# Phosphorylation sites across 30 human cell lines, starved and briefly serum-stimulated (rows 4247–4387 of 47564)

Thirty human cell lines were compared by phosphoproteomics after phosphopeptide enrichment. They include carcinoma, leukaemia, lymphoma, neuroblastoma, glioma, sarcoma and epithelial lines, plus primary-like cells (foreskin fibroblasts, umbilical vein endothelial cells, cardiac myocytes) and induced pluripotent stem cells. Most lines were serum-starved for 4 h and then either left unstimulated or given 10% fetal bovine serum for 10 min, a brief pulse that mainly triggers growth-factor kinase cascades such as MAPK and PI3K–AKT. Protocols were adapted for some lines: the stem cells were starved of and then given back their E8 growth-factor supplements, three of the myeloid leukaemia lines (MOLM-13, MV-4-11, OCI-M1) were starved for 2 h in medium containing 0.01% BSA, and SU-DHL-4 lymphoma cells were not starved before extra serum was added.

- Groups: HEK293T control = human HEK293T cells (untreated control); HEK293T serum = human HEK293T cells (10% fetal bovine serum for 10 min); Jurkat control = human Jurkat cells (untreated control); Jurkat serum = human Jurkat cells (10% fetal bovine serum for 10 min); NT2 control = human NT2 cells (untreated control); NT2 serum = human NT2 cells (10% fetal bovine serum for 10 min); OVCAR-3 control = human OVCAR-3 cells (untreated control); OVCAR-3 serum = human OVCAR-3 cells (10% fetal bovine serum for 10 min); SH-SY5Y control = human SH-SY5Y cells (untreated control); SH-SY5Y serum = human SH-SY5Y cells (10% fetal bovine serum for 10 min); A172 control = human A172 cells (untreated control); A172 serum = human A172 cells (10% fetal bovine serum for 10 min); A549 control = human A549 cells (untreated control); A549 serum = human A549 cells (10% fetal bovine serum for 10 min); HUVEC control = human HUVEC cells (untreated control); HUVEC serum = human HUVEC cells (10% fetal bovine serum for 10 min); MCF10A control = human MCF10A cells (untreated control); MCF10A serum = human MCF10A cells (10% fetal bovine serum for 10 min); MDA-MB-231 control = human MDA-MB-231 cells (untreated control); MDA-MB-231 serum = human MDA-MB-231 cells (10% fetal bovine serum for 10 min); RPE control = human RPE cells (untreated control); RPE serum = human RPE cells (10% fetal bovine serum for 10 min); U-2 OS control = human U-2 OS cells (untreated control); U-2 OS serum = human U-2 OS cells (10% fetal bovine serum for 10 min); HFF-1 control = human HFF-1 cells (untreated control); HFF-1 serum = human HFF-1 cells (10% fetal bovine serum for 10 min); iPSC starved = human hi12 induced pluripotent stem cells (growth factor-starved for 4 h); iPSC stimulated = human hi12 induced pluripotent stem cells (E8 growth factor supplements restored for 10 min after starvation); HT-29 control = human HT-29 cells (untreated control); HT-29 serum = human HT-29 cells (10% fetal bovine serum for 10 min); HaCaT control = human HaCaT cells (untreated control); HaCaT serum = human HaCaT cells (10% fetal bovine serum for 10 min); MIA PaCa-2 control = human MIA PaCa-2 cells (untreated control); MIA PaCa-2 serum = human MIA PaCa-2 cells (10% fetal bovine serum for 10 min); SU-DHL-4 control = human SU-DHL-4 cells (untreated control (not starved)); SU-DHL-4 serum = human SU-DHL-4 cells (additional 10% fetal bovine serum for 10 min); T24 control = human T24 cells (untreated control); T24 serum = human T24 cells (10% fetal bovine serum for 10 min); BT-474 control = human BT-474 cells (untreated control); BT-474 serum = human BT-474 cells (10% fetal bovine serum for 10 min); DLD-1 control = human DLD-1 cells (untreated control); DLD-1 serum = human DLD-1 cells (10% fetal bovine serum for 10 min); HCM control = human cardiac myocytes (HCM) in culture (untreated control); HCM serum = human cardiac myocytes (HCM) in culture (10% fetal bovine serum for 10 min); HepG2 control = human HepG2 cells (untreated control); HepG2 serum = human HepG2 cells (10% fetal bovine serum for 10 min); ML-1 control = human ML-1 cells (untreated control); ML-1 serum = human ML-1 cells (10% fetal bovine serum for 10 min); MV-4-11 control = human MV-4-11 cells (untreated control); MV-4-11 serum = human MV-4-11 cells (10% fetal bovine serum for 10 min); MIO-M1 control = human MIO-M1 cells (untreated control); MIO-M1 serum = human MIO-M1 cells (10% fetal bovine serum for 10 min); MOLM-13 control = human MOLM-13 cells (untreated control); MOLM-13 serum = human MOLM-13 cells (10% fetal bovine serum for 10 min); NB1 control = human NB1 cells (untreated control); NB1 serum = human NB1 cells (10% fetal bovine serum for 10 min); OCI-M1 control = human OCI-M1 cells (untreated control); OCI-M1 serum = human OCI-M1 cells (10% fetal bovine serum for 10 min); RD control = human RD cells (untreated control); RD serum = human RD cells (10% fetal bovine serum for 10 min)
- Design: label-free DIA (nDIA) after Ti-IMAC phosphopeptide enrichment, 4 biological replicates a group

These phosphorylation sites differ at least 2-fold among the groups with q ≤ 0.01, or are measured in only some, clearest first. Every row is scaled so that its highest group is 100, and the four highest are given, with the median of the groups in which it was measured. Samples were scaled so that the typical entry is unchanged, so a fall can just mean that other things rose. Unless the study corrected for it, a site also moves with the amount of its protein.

gene,residue,accession,levels
PLXNC1,S978,O60486,"HFF-1 serum (100), HFF-1 control (92), SU-DHL-4 serum (29), SU-DHL-4 control (29), median of 18 (15)"
SQSTM1,S226,Q13501,"MCF10A control (100), MCF10A serum (87), OCI-M1 control (56), OCI-M1 serum (51), median of 40 (8)"
MRTFB,S66,Q9ULH7,"ML-1 serum (100), MCF10A serum (71), HFF-1 serum (70), HUVEC serum (69), median of 60 (16)"
NAV3,S1463,Q8IVL0,"MV-4-11 serum (100), MV-4-11 control (95), MDA-MB-231 control (14), MDA-MB-231 serum (13), median of 26 (3)"
RPS6KA2,S377,Q15349,"RPE serum (100), RPE control (59), HUVEC serum (36), HCM serum (33), median of 26 (5)"
AHNAK,S5430,Q09666,"OVCAR-3 serum (100), HaCaT control (90), HaCaT serum (67), OVCAR-3 control (66), median of 30 (5)"
ZBTB14,T253,O43829,"U-2 OS serum (100), RPE serum (62), DLD-1 serum (60), T24 serum (50), median of 56 (5)"
PEAK1,S1036,Q9H792,"HFF-1 control (100), HCM control (47), MIO-M1 control (42), RPE control (28), median of 56 (7)"
ARHGEF11,S1480,O15085,"NB1 serum (100), NB1 control (98), MCF10A control (88), A549 serum (56), median of 58 (22)"
ZFPM1,S786,Q8IX07,"OCI-M1 serum (100), OCI-M1 control (98), SH-SY5Y control (58), SH-SY5Y serum (58), median of 58 (8)"
ETV5,S223,P41161,"NT2 control (100), U-2 OS serum (93), NT2 serum (89), HCM serum (61), median of 28 (13)"
TNKS1BP1,S1133,Q9C0C2,"HUVEC control (100), HFF-1 serum (91), HUVEC serum (77), OVCAR-3 serum (66), median of 48 (14)"
ATAD2,S1243,Q6PL18,"MV-4-11 control (100), HT-29 serum (98), MV-4-11 serum (97), Jurkat serum (96), median of 56 (19)"
ZNF232,S279,Q9UNY5,"iPSC stimulated (100), iPSC starved (96), OCI-M1 control (72), OCI-M1 serum (55), median of 32 (16)"
EPN2,S173,O95208,"HUVEC control (100), HFF-1 control (95), HUVEC serum (94), HCM serum (69), median of 60 (23)"
PHACTR4,T432,Q8IZ21,"HepG2 serum (100), HepG2 control (89), ML-1 serum (68), ML-1 control (49), median of 56 (19)"
NFAT5,S561,O94916,"HepG2 serum (100), HepG2 control (87), ML-1 control (30), RPE control (20), median of 60 (4)"
PDXDC1,S718,Q6P996,"MOLM-13 serum (100), MOLM-13 control (84), OCI-M1 serum (78), OCI-M1 control (75), median of 56 (24)"
SPATA2L,S317,Q8IUW3,"HCM serum (100), MIO-M1 serum (80), HFF-1 serum (61), RPE serum (56), median of 40 (7)"
TANC2,S1530,Q9HCD6,"HFF-1 control (100), A549 control (82), MCF10A control (61), MIA PaCa-2 control (43), median of 50 (4)"
RNASEH1,S76,O60930,"MIA PaCa-2 control (100), MIA PaCa-2 serum (91), Jurkat control (66), SH-SY5Y control (37), median of 58 (7)"
MAGI3,S676,Q5TCQ9,"DLD-1 control (100), U-2 OS control (86), SH-SY5Y control (63), SH-SY5Y serum (48), median of 54 (16)"
ZNF385A,T248,Q96PM9,"HaCaT serum (100), HaCaT control (67), OCI-M1 control (23), OCI-M1 serum (18), median of 20 (3)"
AHNAK2,S2661,Q8IVF2,"RPE control (100), HUVEC control (91), HUVEC serum (57), HFF-1 serum (38), median of 28 (5)"
ESF1,S407,Q9H501,"MOLM-13 serum (100), MOLM-13 control (91), OCI-M1 serum (42), OCI-M1 control (42), median of 42 (5)"
EIF4ENIF1,S78,Q9NRA8,"RPE control (100), OVCAR-3 control (95), BT-474 control (92), NB1 serum (92), median of 58 (24)"
VAPA,S214,Q9P0L0,"OCI-M1 serum (100), MOLM-13 serum (91), MOLM-13 control (82), HCM serum (79), median of 44 (25)"
PLCG1,S1233,P19174,"Jurkat control (100), Jurkat serum (72), MIO-M1 serum (66), SU-DHL-4 control (48), median of 56 (12)"
CSDC2,S16,Q9Y534,"U-2 OS serum (100), U-2 OS control (22), HFF-1 serum (20), A172 serum (7), median of 14 (3)"
EFNB1,S300,P98172,"HT-29 control (100), HT-29 serum (81), MCF10A control (69), MCF10A serum (59), median of 40 (5)"
HDAC7,S573,Q8WUI4,"SU-DHL-4 control (100), SU-DHL-4 serum (78), MIO-M1 serum (63), MCF10A control (35), median of 44 (9)"
RPS6KA5,S212,O75582,"MV-4-11 serum (100), MV-4-11 control (94), BT-474 serum (90), MOLM-13 control (66), median of 48 (9)"
LRRC8A,S202,Q8IWT6,"MDA-MB-231 serum (100), HaCaT serum (92), NT2 serum (85), RPE serum (84), median of 40 (14)"
SLCO4A1,T37,Q96BD0,"T24 control (100), MIA PaCa-2 control (83), HepG2 control (58), HepG2 serum (45), median of 36 (9)"
PARVA,S14,Q9NVD7,"T24 serum (100), T24 control (74), HT-29 serum (30), HT-29 control (26), median of 48 (9)"
CYB561,S236,P49447,"SH-SY5Y control (100), SH-SY5Y serum (96), MCF10A control (13), MCF10A serum (13), median of 44 (1)"
SYNE1,S1971,Q8NF91,"MDA-MB-231 control (100), MDA-MB-231 serum (88), A172 control (50), U-2 OS control (47), median of 12 (5)"
TET3,S801,O43151,"BT-474 control (100), MV-4-11 serum (84), MV-4-11 control (82), SH-SY5Y control (67), median of 40 (19)"
XBP1,S47,P17861,"HepG2 control (100), HepG2 serum (98), Jurkat serum (61), Jurkat control (60), median of 46 (7)"
EIF4B,S16,P23588,"DLD-1 serum (100), MCF10A serum (89), U-2 OS serum (84), RPE serum (64), median of 42 (15)"
LMNB1,S278,P20700,"MOLM-13 serum (100), MOLM-13 control (78), HepG2 serum (60), SU-DHL-4 control (56), median of 60 (17)"
NACAD,S1303,O15069,"NB1 control (100), NB1 serum (67), A172 control (30), A172 serum (28), median of 26 (7)"
FMN2,S516,Q9NZ56,"HFF-1 control (100), HFF-1 serum (52), NB1 control (12), NB1 serum (11), median of 20 (3)"
SNUPN,S350,O95149,"Jurkat serum (100), Jurkat control (98), SU-DHL-4 serum (84), SU-DHL-4 control (61), median of 56 (15)"
BCL11B,S381,Q9C0K0,"Jurkat serum (100), Jurkat control (94), U-2 OS serum (4), U-2 OS control (3), median of 16 (<1)"
ARFIP1,S69,P53367,"HUVEC control (100), HT-29 control (94), HT-29 serum (61), HUVEC serum (55), median of 32 (3)"
FLNC,S954,Q14315,"HUVEC control (100), HUVEC serum (95), HFF-1 serum (76), HFF-1 control (70), median of 26 (7)"
MPLKIP,S47,Q8TAP9,"SU-DHL-4 control (100), SU-DHL-4 serum (86), HaCaT control (74), HUVEC control (61), median of 56 (30)"
NUP50,S315,Q9UKX7,"DLD-1 serum (100), MV-4-11 serum (59), MV-4-11 control (54), ML-1 serum (47), median of 58 (10)"
FILIP1L,S1049,Q4L180,"T24 serum (100), HUVEC serum (47), T24 control (45), HUVEC control (28), median of 28 (7)"
NCAPG,S1015,Q9BPX3,"Jurkat serum (100), A172 serum (68), iPSC stimulated (64), A172 control (61), median of 60 (15)"
CLIC1,S211,O00299,"MOLM-13 serum (100), MOLM-13 control (90), HFF-1 control (69), HepG2 serum (68), median of 38 (18)"
PCNT,S610,O95613,"OCI-M1 serum (100), OCI-M1 control (81), NB1 serum (64), NB1 control (63), median of 52 (9)"
GFI1,S56,Q99684,"MV-4-11 serum (100), MV-4-11 control (98), MOLM-13 serum (93), MOLM-13 control (88), median of 16 (11)"
DGKQ,S22,P52824,"A172 control (100), A172 serum (81), MIO-M1 control (61), MCF10A control (51), median of 40 (15)"
RGS14,T495,O43566,"MV-4-11 serum (100), SU-DHL-4 control (90), SU-DHL-4 serum (79), MV-4-11 control (61), median of 28 (3)"
NUMB,S425,P49757,"HT-29 serum (100), HT-29 control (97), A549 control (91), A549 serum (82), median of 60 (22)"
SP2,T238,Q02086,"MV-4-11 serum (100), NB1 control (99), NB1 serum (86), MV-4-11 control (83), median of 52 (29)"
PPIP5K1,S987,Q6PFW1,"HT-29 control (100), HT-29 serum (75), MCF10A control (49), NB1 control (44), median of 60 (8)"
PAG1,S50,Q9NWQ8,"SU-DHL-4 control (100), SU-DHL-4 serum (99), RD control (26), RD serum (24), median of 38 (2)"
ARHGEF17,S348,Q96PE2,"OVCAR-3 control (100), HCM control (97), HFF-1 control (87), OVCAR-3 serum (85), median of 46 (14)"
ICE2,S416,Q659A1,"Jurkat serum (100), NT2 control (96), iPSC starved (95), HT-29 control (92), median of 60 (42)"
ZMYND8,T760,Q9ULU4,"MV-4-11 control (100), NB1 serum (97), MV-4-11 serum (82), NT2 control (64), median of 54 (18)"
NCBP1,S22,Q09161,"MV-4-11 serum (100), MV-4-11 control (92), DLD-1 serum (70), MCF10A serum (63), median of 60 (18)"
CDC42EP4,S295,Q9H3Q1,"U-2 OS serum (100), A172 serum (96), U-2 OS control (77), A172 control (72), median of 54 (6)"
WWP1,S26,Q9H0M0,"HepG2 serum (100), HepG2 control (98), HUVEC control (83), HT-29 serum (73), median of 54 (23)"
CORO1A,T424,P31146,"Jurkat serum (100), Jurkat control (89), SU-DHL-4 control (85), SU-DHL-4 serum (75), median of 30 (6)"
INTU,S674,Q9ULD6,"SH-SY5Y control (100), SH-SY5Y serum (94), HEK293T control (86), HEK293T serum (82), median of 46 (19)"
RASAL2,S864,Q9UJF2,"HaCaT control (100), HaCaT serum (84), HT-29 serum (58), T24 control (50), median of 46 (13)"
DUSP6,S351,Q16828,"DLD-1 serum (100), RD serum (63), HCM control (62), RD control (46), median of 22 (22)"
HEATR3,T340,Q7Z4Q2,"BT-474 serum (100), MIA PaCa-2 serum (81), HCM serum (63), MIO-M1 serum (46), median of 60 (7)"
DOCK5,S1781,Q9H7D0,"MCF10A control (100), NB1 control (93), NB1 serum (75), MCF10A serum (66), median of 28 (17)"
NBN,S58,O60934,"SU-DHL-4 control (100), SU-DHL-4 serum (100), U-2 OS serum (51), U-2 OS control (49), median of 60 (11)"
USP35,S982,Q9P2H5,"HCM serum (100), ML-1 serum (52), NB1 control (45), NB1 serum (44), median of 54 (6)"
MSL1,S362,Q68DK7,"SU-DHL-4 control (100), Jurkat serum (100), MV-4-11 serum (95), Jurkat control (95), median of 54 (11)"
PNPO,S241,Q9NVS9,"HepG2 serum (100), NB1 serum (92), NB1 control (83), HepG2 control (82), median of 60 (18)"
MCOLN1,S547,Q9GZU1,"NB1 serum (100), NB1 control (98), SH-SY5Y serum (79), A172 serum (66), median of 50 (26)"
RPS6KA3,S386,P51812,"HepG2 serum (100), HCM serum (66), HFF-1 serum (58), RPE serum (50), median of 56 (7)"
MSTO1,S143,Q9BUK6,"MCF10A serum (100), NB1 serum (99), HaCaT serum (96), HaCaT control (91), median of 54 (41)"
PEAK1,S1374,Q9H792,"HFF-1 control (100), HCM control (81), HFF-1 serum (71), HCM serum (63), median of 50 (7)"
PNKP,S143,Q96T60,"MOLM-13 control (100), MOLM-13 serum (88), OCI-M1 serum (51), MV-4-11 control (50), median of 50 (11)"
ZMYM3,S192,Q14202,"NT2 serum (100), NB1 serum (63), U-2 OS serum (61), NT2 control (55), median of 56 (24)"
BCL11B,T376,Q9C0K0,"Jurkat serum (100), Jurkat control (94), U-2 OS serum (4), U-2 OS control (3), median of 16 (<1)"
BRPF3,S19,Q9ULD4,"HEK293T control (100), NT2 control (96), Jurkat control (93), HT-29 serum (79), median of 58 (19)"
PLK1,T210,P53350,"T24 control (100), DLD-1 control (77), iPSC starved (72), iPSC stimulated (72), median of 58 (31)"
CABLES1,S73,Q8TDN4,"HT-29 control (100), HT-29 serum (49), BT-474 control (45), HCM control (26), median of 38 (4)"
JUND,T71,P17535,"MIO-M1 serum (100), HCM serum (52), ML-1 serum (44), HFF-1 serum (37), median of 30 (3)"
YBX3,S346,P16989,"HCM serum (100), HCM control (65), HUVEC control (32), HEK293T control (32), median of 56 (8)"
LNPK,S177,Q9C0E8,"HCM serum (100), HFF-1 serum (88), HCM control (84), HFF-1 control (75), median of 58 (24)"
TAF9,S149,Q16594,"HT-29 serum (100), T24 serum (79), DLD-1 serum (58), MV-4-11 control (53), median of 52 (9)"
SRRM1,S791,Q8IYB3,"SU-DHL-4 serum (100), NT2 control (83), SU-DHL-4 control (71), MOLM-13 control (70), median of 22 (<1)"
MAP1A,T1835,P78559,"HFF-1 serum (100), HCM serum (28), ML-1 serum (25), A172 serum (25), median of 22 (11)"
COX17,S14,Q14061,"SU-DHL-4 control (100), SU-DHL-4 serum (92), OVCAR-3 control (91), OVCAR-3 serum (90), median of 48 (9)"
INCENP,T292,Q9NQS7,"T24 control (100), iPSC stimulated (85), iPSC starved (85), HaCaT control (80), median of 58 (43)"
MEX3C,S537,Q5U5Q3,"iPSC starved (100), iPSC stimulated (85), MIO-M1 control (58), A549 control (52), median of 56 (16)"
EPHB4,S769,P54760,"MCF10A serum (100), MCF10A control (91), HUVEC serum (62), HUVEC control (52), median of 36 (7)"
DNAJC1,S381,Q96KC8,"HFF-1 control (100), RPE control (89), RPE serum (78), HFF-1 serum (67), median of 44 (14)"
SNTB2,S395,Q13425,"MIO-M1 serum (100), HCM serum (92), HCM control (86), MIO-M1 control (51), median of 24 (23)"
RBM12B,S839,Q8IXT5,"OCI-M1 serum (100), OCI-M1 control (92), Jurkat serum (35), MOLM-13 serum (35), median of 54 (4)"
RND3,S14,P61587,"HCM serum (100), HCM control (69), HFF-1 serum (67), HFF-1 control (48), median of 40 (1)"
SBF1,S1749,O95248,"HFF-1 serum (100), ML-1 serum (92), HCM serum (66), RPE serum (44), median of 28 (16)"
FHDC1,S500,Q9C0D6,"OVCAR-3 control (100), OVCAR-3 serum (77), NT2 control (63), iPSC starved (59), median of 22 (5)"
USP37,S457,Q86T82,"Jurkat serum (100), Jurkat control (82), iPSC stimulated (62), NT2 serum (55), median of 38 (23)"
AMOT,S714,Q4VCS5,"HEK293T serum (100), HEK293T control (81), MIO-M1 control (25), MIO-M1 serum (21), median of 26 (9)"
CGNL1,S283,Q0VF96,"ML-1 serum (100), ML-1 control (73), iPSC starved (62), iPSC stimulated (56), median of 42 (6)"
CST3,S43,P01034,"HepG2 serum (100), HepG2 control (90), HFF-1 control (61), HCM serum (61), median of 16 (5)"
DOCK8,S451,Q8NF50,"MOLM-13 serum (100), MOLM-13 control (77), MV-4-11 control (73), MV-4-11 serum (66), median of 24 (12)"
INPP5D,S971,Q92835,"SU-DHL-4 control (100), SU-DHL-4 serum (90), MV-4-11 serum (54), MV-4-11 control (50), median of 24 (18)"
GAB1,Y259,Q13480,"HepG2 serum (100), MCF10A serum (69), MCF10A control (28), BT-474 serum (25), median of 46 (3)"
TYRO3,S869,Q06418,"iPSC stimulated (100), iPSC starved (85), NT2 serum (49), HEK293T control (29), median of 36 (9)"
CDH2,S824,P19022,"HFF-1 serum (100), RPE serum (91), MIO-M1 serum (89), ML-1 serum (28), median of 26 (9)"
PRKRA,S167,O75569,"HCM serum (100), HCM control (42), ML-1 serum (29), MV-4-11 serum (27), median of 60 (4)"
COL1A1,S1247,P02452,"RPE control (100), U-2 OS control (63), RPE serum (48), A172 control (30), median of 30 (3)"
FAS,S333,P25445,"iPSC starved (100), iPSC stimulated (91), HT-29 control (56), MIO-M1 control (53), median of 34 (11)"
DYNC1H1,T606,Q14204,"ML-1 serum (100), ML-1 control (96), OVCAR-3 control (96), OVCAR-3 serum (84), median of 22 (34)"
AMER1,S246,Q5JTC6,"OCI-M1 control (100), OCI-M1 serum (99), NT2 serum (99), HEK293T serum (75), median of 30 (10)"
NUCKS1,S214,Q9H1E3,"MIA PaCa-2 control (100), OVCAR-3 serum (92), MIA PaCa-2 serum (88), HaCaT control (86), median of 60 (3)"
MAP4,T925,P27816,"HCM control (100), HCM serum (78), HFF-1 control (41), MIO-M1 serum (38), median of 24 (15)"
EPS8,S625,Q12929,"HCM serum (100), HCM control (96), MIO-M1 control (46), MIO-M1 serum (41), median of 54 (9)"
GLI2,S234,P10070,"U-2 OS serum (100), HFF-1 serum (92), HCM serum (82), HCM control (75), median of 40 (10)"
PATJ,S645,Q8NI35,"DLD-1 control (100), MCF10A serum (90), DLD-1 serum (85), U-2 OS control (64), median of 38 (5)"
CTTNBP2NL,S488,Q9P2B4,"HUVEC serum (100), HUVEC control (83), HFF-1 serum (70), HFF-1 control (52), median of 60 (14)"
TLE4,S292,Q04727,"A172 control (100), A172 serum (85), HFF-1 control (28), RD control (26), median of 54 (11)"
HUWE1,T3924,Q7Z6Z7,"U-2 OS serum (100), BT-474 serum (78), MDA-MB-231 serum (77), OVCAR-3 serum (75), median of 60 (22)"
SRRM2,S1499,Q9UQ35,"NT2 control (100), HEK293T control (92), MIA PaCa-2 control (91), Jurkat control (81), median of 38 (11)"
ZDHHC5,S704,Q9C0B5,"HFF-1 serum (100), ML-1 serum (74), HCM serum (64), RPE serum (50), median of 44 (10)"
SUN2,S38,Q9UH99,"RPE control (100), MV-4-11 serum (78), MV-4-11 control (78), RPE serum (65), median of 60 (13)"
SVIL,S261,O95425,"HCM control (100), HCM serum (66), RPE control (59), HFF-1 control (57), median of 54 (7)"
PPP1R13L,S134,Q8WUF5,"RPE control (100), MCF10A serum (97), U-2 OS control (91), HUVEC serum (88), median of 48 (23)"
LBR,T200,Q14739,"HepG2 serum (100), HepG2 control (92), ML-1 control (24), ML-1 serum (21), median of 46 (4)"
CRTC3,S396,Q6UUV7,"HCM serum (100), HFF-1 serum (86), HCM control (61), ML-1 serum (35), median of 56 (5)"
ACTL6A,S233,O96019,"SU-DHL-4 control (100), SU-DHL-4 serum (95), Jurkat control (85), MIA PaCa-2 serum (83), median of 60 (7)"
ITPKB,S269,P27987,"SU-DHL-4 control (100), NT2 control (84), NB1 control (82), SU-DHL-4 serum (76), median of 44 (10)"
PTPN21,S538,Q16825,"HFF-1 control (100), HFF-1 serum (78), U-2 OS control (78), U-2 OS serum (72), median of 48 (15)"
HSPB1,S98,P04792,"HUVEC serum (100), HUVEC control (85), HFF-1 serum (30), HFF-1 control (29), median of 52 (10)"
PLEC,S4054,Q15149,"HCM serum (100), HCM control (40), MCF10A serum (30), HT-29 serum (21), median of 22 (5)"
TOR1AIP1,S254,Q5JTV8,"MCF10A serum (100), MCF10A control (62), NB1 serum (27), A172 serum (26), median of 50 (7)"
AMOTL1,S322,Q8IY63,"HCM serum (100), RPE serum (47), BT-474 serum (46), MCF10A serum (39), median of 42 (12)"
EPS8,T317,Q12929,"ML-1 serum (100), DLD-1 serum (90), DLD-1 control (84), MCF10A serum (79), median of 50 (15)"
CTNNB1,S191,P35222,"HUVEC control (100), HUVEC serum (87), RPE control (78), RPE serum (72), median of 50 (23)"
PAN3,S354,Q58A45,"HT-29 serum (100), HT-29 control (86), T24 serum (36), T24 control (35), median of 60 (18)"